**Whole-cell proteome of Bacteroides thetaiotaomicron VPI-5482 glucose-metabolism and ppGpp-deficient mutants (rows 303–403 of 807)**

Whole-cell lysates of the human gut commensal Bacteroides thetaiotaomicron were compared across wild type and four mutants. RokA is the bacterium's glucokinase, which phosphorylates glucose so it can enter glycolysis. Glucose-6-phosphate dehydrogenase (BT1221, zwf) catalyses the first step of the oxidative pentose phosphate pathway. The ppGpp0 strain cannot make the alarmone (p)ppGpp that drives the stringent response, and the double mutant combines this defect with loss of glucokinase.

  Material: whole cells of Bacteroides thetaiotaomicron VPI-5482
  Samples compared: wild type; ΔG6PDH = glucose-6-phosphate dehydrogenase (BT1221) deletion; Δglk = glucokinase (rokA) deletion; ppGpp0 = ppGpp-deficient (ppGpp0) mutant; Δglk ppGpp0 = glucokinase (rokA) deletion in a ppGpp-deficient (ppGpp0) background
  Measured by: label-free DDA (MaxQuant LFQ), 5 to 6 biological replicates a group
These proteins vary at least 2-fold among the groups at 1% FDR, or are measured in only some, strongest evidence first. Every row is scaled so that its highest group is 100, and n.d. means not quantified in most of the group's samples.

Putative methylmalonyl-CoA decarboxylase biotin (BT_1916): wild type = 74, ΔG6PDH = 57, Δglk = 32, ppGpp0 = 100, Δglk ppGpp0 = 23; 4-deoxy-L-threo-5-hexosulose-uronate ketol-isomerase 1 (kduI1): wild type = 62, ΔG6PDH = 29, Δglk = 29, ppGpp0 = 100, Δglk ppGpp0 = 53; Putative tolQ-type transport protein (BT_0285): wild type = 42, ΔG6PDH = 31, Δglk = 71, ppGpp0 = 40, Δglk ppGpp0 = 100; Putative aminoglycoside efflux pump (Acriflavine resistance protein) (BT_0305): wild type = 24, ΔG6PDH = 100, Δglk = 55, ppGpp0 = 32, Δglk ppGpp0 = 48; Putative periplasmic protein (BT_0923): wild type = 100, ΔG6PDH = 43, Δglk = 46, ppGpp0 = 87, Δglk ppGpp0 = 24; Putative sugar transporter (BT_2568): wild type = n.d., ΔG6PDH = 100, Δglk = 86, ppGpp0 = 14, Δglk ppGpp0 = 39; NigD-like protein (BT_4719): wild type = 21, ΔG6PDH = 29, Δglk = 55, ppGpp0 = 89, Δglk ppGpp0 = 100; Putative sulfate transporter, permease (BT_3181): wild type = 84, ΔG6PDH = 82, Δglk = 27, ppGpp0 = 100, Δglk ppGpp0 = 34; SusC homolog (BT_2805): wild type = 29, ΔG6PDH = n.d., Δglk = 58, ppGpp0 = 51, Δglk ppGpp0 = 100; START_2 domain-containing protein (BT_2418): wild type = 28, ΔG6PDH = 66, Δglk = 72, ppGpp0 = 47, Δglk ppGpp0 = 100.
Glutamine--fructose-6-phosphate aminotransferase [isomerizing] (glmS): wild type = 45, ΔG6PDH = 100, Δglk = 31, ppGpp0 = 44, Δglk ppGpp0 = 43; Putative phosphatase/phosphohexomutase (BT_0697): wild type = 67, ΔG6PDH = 100, Δglk = 31, ppGpp0 = 65, Δglk ppGpp0 = 26; Putative metal dependent hydrolase (BT_1578): wild type = 32, ΔG6PDH = 100, Δglk = 75, ppGpp0 = 31, Δglk ppGpp0 = 58; OMP_b-brl_2 domain-containing protein (BT_3744): wild type = 100, ΔG6PDH = 25, Δglk = 35, ppGpp0 = 96, Δglk ppGpp0 = 48; Fructose-1,6-bisphosphatase class 3 (fbp): wild type = 31, ΔG6PDH = 100, Δglk = 70, ppGpp0 = 34, Δglk ppGpp0 = 50; Putative heat shock protein (BT_0565): wild type = 37, ΔG6PDH = 100, Δglk = 37, ppGpp0 = 86, Δglk ppGpp0 = 14; Putative arylsulfatase (BT_1624): wild type = 61, ΔG6PDH = 30, Δglk = 73, ppGpp0 = 65, Δglk ppGpp0 = 100; DUF2807 domain-containing protein (BT_1534): wild type = 31, ΔG6PDH = 48, Δglk = 70, ppGpp0 = 69, Δglk ppGpp0 = 100; Alpha-glucan phosphorylase (BT_1100): wild type = 85, ΔG6PDH = 35, Δglk = 100, ppGpp0 = 66, Δglk ppGpp0 = 81; glutamate formimidoyltransferase (EC 2.1.2.5) (BT_2693): wild type = 78, ΔG6PDH = 32, Δglk = 100, ppGpp0 = 47, Δglk ppGpp0 = 61.
ATP-dependent 6-phosphofructokinase 1 (pfkA1): wild type = 67, ΔG6PDH = 33, Δglk = 100, ppGpp0 = 59, Δglk ppGpp0 = 74; Formate acetyltransferase (EC 2.3.1.54) (Pyruvate formate-lyase) (BT_4738): wild type = 90, ΔG6PDH = 62, Δglk = 30, ppGpp0 = 75, Δglk ppGpp0 = 100; Putative patatin-like phospholipase (BT_0303): wild type = 36, ΔG6PDH = 75, Δglk = 100, ppGpp0 = 24, Δglk ppGpp0 = 44; Malate dehydrogenase (BT_2510): wild type = 36, ΔG6PDH = 100, Δglk = 75, ppGpp0 = 34, Δglk ppGpp0 = 60; OMP_b-brl domain-containing protein (BT_1074): wild type = 100, ΔG6PDH = 15, Δglk = n.d., ppGpp0 = 25, Δglk ppGpp0 = n.d.; PCMD domain-containing protein (BT_3745): wild type = 100, ΔG6PDH = 29, Δglk = 44, ppGpp0 = 91, Δglk ppGpp0 = 66; NADPH-dependent glutamate synthase small chain (BT_4310): wild type = 75, ΔG6PDH = 100, Δglk = 35, ppGpp0 = 76, Δglk ppGpp0 = 41; Alpha-1,2-mannosidase (BT_3527): wild type = 59, ΔG6PDH = 20, Δglk = 100, ppGpp0 = 40, Δglk ppGpp0 = 54; Alpha-amylase SusG (susG): wild type = 19, ΔG6PDH = 21, Δglk = 100, ppGpp0 = 8, Δglk ppGpp0 = 90; Aminomethyltransferase (gcvT): wild type = 69, ΔG6PDH = 34, Δglk = 86, ppGpp0 = 74, Δglk ppGpp0 = 100.
Putative inosine-uridine preferring nucleoside hydrolase (BT_2808): wild type = 16, ΔG6PDH = n.d., Δglk = 84, ppGpp0 = 21, Δglk ppGpp0 = 100; Two-component system response regulator (BT_1076): wild type = 100, ΔG6PDH = 28, Δglk = 35, ppGpp0 = 43, Δglk ppGpp0 = 29; SusC homolog (BT_4039): wild type = 22, ΔG6PDH = n.d., Δglk = 35, ppGpp0 = 100, Δglk ppGpp0 = 78; Acetyltransf_6 domain-containing protein (BT_1684): wild type = 27, ΔG6PDH = 100, Δglk = 80, ppGpp0 = 24, Δglk ppGpp0 = 43; Putative peptidoglycan binding protein (LPXTG motif) (BT_0284): wild type = 56, ΔG6PDH = 22, Δglk = 100, ppGpp0 = 24, Δglk ppGpp0 = 50; DUF4286 family protein (BT_1784): wild type = 34, ΔG6PDH = 100, Δglk = 45, ppGpp0 = 25, Δglk ppGpp0 = 28; Thermostable beta-glucosidase B (BT_3314): wild type = 81, ΔG6PDH = 32, Δglk = 70, ppGpp0 = 100, Δglk ppGpp0 = 62; Transcriptional regulator (BT_2783): wild type = 52, ΔG6PDH = 25, Δglk = 87, ppGpp0 = 76, Δglk ppGpp0 = 100; Putative RNA-binding protein rbpA (BT_3840): wild type = 24, ΔG6PDH = 23, Δglk = 96, ppGpp0 = 39, Δglk ppGpp0 = 100; Concanavalin A-like lectin/glucanase (BT_1045): wild type = 55, ΔG6PDH = 18, Δglk = 60, ppGpp0 = 85, Δglk ppGpp0 = 100.
Putative chaperone DnAJ (BT_1812): wild type = 24, ΔG6PDH = 100, Δglk = 70, ppGpp0 = 42, Δglk ppGpp0 = 50; Pyruvate kinase (EC 2.7.1.40) (BT_2841): wild type = 67, ΔG6PDH = 100, Δglk = 54, ppGpp0 = 69, Δglk ppGpp0 = 35; Tyrosine phenol-lyase (BT_1492): wild type = 71, ΔG6PDH = 40, Δglk = 100, ppGpp0 = 50, Δglk ppGpp0 = 83; KamA family protein (BT_4474): wild type = 44, ΔG6PDH = 83, Δglk = 100, ppGpp0 = 42, Δglk ppGpp0 = 73; Transcriptional regulator, AraC/XylS family (BT_1847): wild type = 39, ΔG6PDH = 100, Δglk = 99, ppGpp0 = 41, Δglk ppGpp0 = 61; Two-component system response regulator (BT_1529): wild type = 34, ΔG6PDH = 61, Δglk = 73, ppGpp0 = 63, Δglk ppGpp0 = 100; Putative zinc ABC transporter, zinc-binding protein (BT_3249): wild type = 46, ΔG6PDH = 93, Δglk = 100, ppGpp0 = 38, Δglk ppGpp0 = 85; SusC homolog (BT_3854): wild type = 99, ΔG6PDH = 64, Δglk = 27, ppGpp0 = 100, Δglk ppGpp0 = 60; NADH-quinone oxidoreductase subunit C/D (nuoC): wild type = 87, ΔG6PDH = 50, Δglk = 41, ppGpp0 = 100, Δglk ppGpp0 = 34; FKBP-type peptidyl-prolyl cis-transisomerase (Trigger factor) (BT_3841): wild type = 81, ΔG6PDH = 75, Δglk = 37, ppGpp0 = 100, Δglk ppGpp0 = 42.
SusD homolog (BT_3311): wild type = 77, ΔG6PDH = 24, Δglk = 42, ppGpp0 = 100, Δglk ppGpp0 = 59; NADP(H) oxidoreductase (BT_0673): wild type = 38, ΔG6PDH = 67, Δglk = 100, ppGpp0 = 30, Δglk ppGpp0 = 54; S-adenosylmethionine synthase (metK): wild type = 47, ΔG6PDH = 54, Δglk = 38, ppGpp0 = 100, Δglk ppGpp0 = 87; Putative glycosidase, PH117-related (BT_3780): wild type = 48, ΔG6PDH = 24, Δglk = 100, ppGpp0 = 53, Δglk ppGpp0 = 88; Peptidase M1A and M12B (BT_1551): wild type = 98, ΔG6PDH = 97, Δglk = 38, ppGpp0 = 100, Δglk ppGpp0 = 46; Outer membrane assembly protein (BT_4129): wild type = 100, ΔG6PDH = 59, Δglk = 57, ppGpp0 = 71, Δglk ppGpp0 = 44; Malonyl CoA-acyl carrier protein transacylase (EC 2.3.1.39) (BT_0789): wild type = 76, ΔG6PDH = 41, Δglk = 35, ppGpp0 = 100, Δglk ppGpp0 = 42; Hexokinase type III (BT_2430): wild type = 30, ΔG6PDH = 100, Δglk = 74, ppGpp0 = 41, Δglk ppGpp0 = 52; ABC transporter permease (BT_1536): wild type = 36, ΔG6PDH = 62, Δglk = 95, ppGpp0 = 61, Δglk ppGpp0 = 100; Glycine dehydrogenase (decarboxylating) (gcvP): wild type = 68, ΔG6PDH = 41, Δglk = 80, ppGpp0 = 72, Δglk ppGpp0 = 100.
Putative mechano-sensitive ion channel (BT_3018): wild type = 32, ΔG6PDH = 100, Δglk = 78, ppGpp0 = 26, Δglk ppGpp0 = 45; Outer membrane protein (BT_3325): wild type = 89, ΔG6PDH = 32, Δglk = 39, ppGpp0 = 100, Δglk ppGpp0 = 46; DUF3618 domain-containing protein (BT_0406): wild type = 34, ΔG6PDH = 89, Δglk = 100, ppGpp0 = 32, Δglk ppGpp0 = 56; OMP_b-brl domain-containing protein (BT_0225): wild type = 100, ΔG6PDH = 25, Δglk = 48, ppGpp0 = 86, Δglk ppGpp0 = 50; Anaerobic ribonucleoside-triphosphate reductase (BT_1998): wild type = 56, ΔG6PDH = 36, Δglk = 72, ppGpp0 = 42, Δglk ppGpp0 = 100; Putative glucosamine-6-phosphate deaminase-like protein BT_0258 (BT_0258): wild type = 39, ΔG6PDH = 68, Δglk = 100, ppGpp0 = 39, Δglk ppGpp0 = 93; Cytochrome D ubiquinol oxidase subunit II (BT_1209): wild type = 36, ΔG6PDH = 82, Δglk = 100, ppGpp0 = 28, Δglk ppGpp0 = 63; Carboxyl-terminal protease (BT_2239): wild type = 54, ΔG6PDH = 32, Δglk = 100, ppGpp0 = 62, Δglk ppGpp0 = 84; DUF4251 domain-containing protein (BT_1072): wild type = 100, ΔG6PDH = 11, Δglk = n.d., ppGpp0 = 14, Δglk ppGpp0 = n.d.; Multidrug efflux membrane fusion protein (BT_2252): wild type = 99, ΔG6PDH = 31, Δglk = 51, ppGpp0 = 100, Δglk ppGpp0 = 61.
UDP-glucose 4-epimerase (EC 5.1.3.2) (BT_0623): wild type = 89, ΔG6PDH = 43, Δglk = 73, ppGpp0 = 100, Δglk ppGpp0 = 93; Putative alanyl dipeptidyl peptidase (BT_1838): wild type = 57, ΔG6PDH = 26, Δglk = 100, ppGpp0 = 63, Δglk ppGpp0 = 99; Acetohydroxyacid synthase small subunit Related (BT_0572): wild type = 64, ΔG6PDH = 35, Δglk = 44, ppGpp0 = 100, Δglk ppGpp0 = 60; DUF4784_N domain-containing protein (BT_1856): wild type = 28, ΔG6PDH = 31, Δglk = 48, ppGpp0 = 22, Δglk ppGpp0 = 100; Mucin-desulfating sulfatase (BT_1628): wild type = 53, ΔG6PDH = 22, Δglk = 72, ppGpp0 = 54, Δglk ppGpp0 = 100; NADH dehydrogenase I, chain M (BT_4059): wild type = 87, ΔG6PDH = 44, Δglk = 22, ppGpp0 = 100, Δglk ppGpp0 = 22; Alkaline phosphatase III (BT_3708): wild type = 77, ΔG6PDH = 43, Δglk = 76, ppGpp0 = 73, Δglk ppGpp0 = 100; DUF4925 domain-containing protein (BT_1798): wild type = 98, ΔG6PDH = 31, Δglk = 67, ppGpp0 = 100, Δglk ppGpp0 = 81; Putative polysaccharide deacetylase (BT_0242): wild type = 63, ΔG6PDH = 31, Δglk = 100, ppGpp0 = 48, Δglk ppGpp0 = 91; Acetolactate synthase (EC 2.2.1.6) (BT_2077): wild type = 83, ΔG6PDH = 61, Δglk = 38, ppGpp0 = 100, Δglk ppGpp0 = 39.
Aspartate--ammonia ligase (asnA): wild type = 56, ΔG6PDH = 100, Δglk = 38, ppGpp0 = 60, Δglk ppGpp0 = 44; Pyruvate formate-lyase-activating enzyme (EC 1.97.1.4) (BT_4737): wild type = 77, ΔG6PDH = 100, Δglk = 30, ppGpp0 = 80, Δglk ppGpp0 = 30; MaoC-like domain-containing protein (BT_4503): wild type = 90, ΔG6PDH = 54, Δglk = 40, ppGpp0 = 100, Δglk ppGpp0 = 52; DUF5722 domain-containing protein (BT_3381): wild type = 33, ΔG6PDH = 32, Δglk = 72, ppGpp0 = 40, Δglk ppGpp0 = 100; tryptophan synthase (EC 4.2.1.20) (BT_4664): wild type = 92, ΔG6PDH = 62, Δglk = 40, ppGpp0 = 100, Δglk ppGpp0 = 59; Dihydrolipoyl dehydrogenase (EC 1.8.1.4) (BT_3186): wild type = 68, ΔG6PDH = 36, Δglk = 86, ppGpp0 = 67, Δglk ppGpp0 = 100; Anthranilate synthase component I (BT_0532): wild type = 52, ΔG6PDH = 100, Δglk = 54, ppGpp0 = 54, Δglk ppGpp0 = 22; Histidine--tRNA ligase (hisS): wild type = 87, ΔG6PDH = 75, Δglk = 46, ppGpp0 = 100, Δglk ppGpp0 = 68; DUF5125 domain-containing protein (BT_3313): wild type = 77, ΔG6PDH = 33, Δglk = 49, ppGpp0 = 100, Δglk ppGpp0 = 75; SusC homolog (BT_4404): wild type = 23, ΔG6PDH = 100, Δglk = 81, ppGpp0 = 20, Δglk ppGpp0 = 29.
Putative alpha-1,2-mannosidase (BT_3990): wild type = 54, ΔG6PDH = 24, Δglk = 86, ppGpp0 = 60, Δglk ppGpp0 = 100; Serine palmitoyltransferase (spt): wild type = 82, ΔG6PDH = 69, Δglk = 38, ppGpp0 = 100, Δglk ppGpp0 = 50; OMP_b-brl_2 domain-containing protein (BT_0323): wild type = 82, ΔG6PDH = 37, Δglk = 47, ppGpp0 = 100, Δglk ppGpp0 = 42; Probable transaldolase (tal): wild type = 37, ΔG6PDH = 100, Δglk = 78, ppGpp0 = 43, Δglk ppGpp0 = 50; Bacterial Ig-like domain (Group 2) (BT_2041): wild type = 69, ΔG6PDH = 28, Δglk = 65, ppGpp0 = 100, Δglk ppGpp0 = 100; Peptidase (BT_0149): wild type = 100, ΔG6PDH = 33, Δglk = 51, ppGpp0 = 87, Δglk ppGpp0 = 40; Outer membrane efflux protein (BT_4695): wild type = 100, ΔG6PDH = 67, Δglk = 22, ppGpp0 = 89, Δglk ppGpp0 = n.d.; Beta-hexosaminidase (BT_0460): wild type = 17, ΔG6PDH = n.d., Δglk = 63, ppGpp0 = 17, Δglk ppGpp0 = 100; Alpha-2-macroglobulin-like protein (BT_4047): wild type = 44, ΔG6PDH = 84, Δglk = 100, ppGpp0 = 47, Δglk ppGpp0 = 82; SusC homolog (BT_2032): wild type = 30, ΔG6PDH = n.d., Δglk = n.d., ppGpp0 = 100, Δglk ppGpp0 = n.d..
Lipoprotein, putative (BT_2257): wild type = 100, ΔG6PDH = 51, Δglk = 44, ppGpp0 = 94, Δglk ppGpp0 = 76.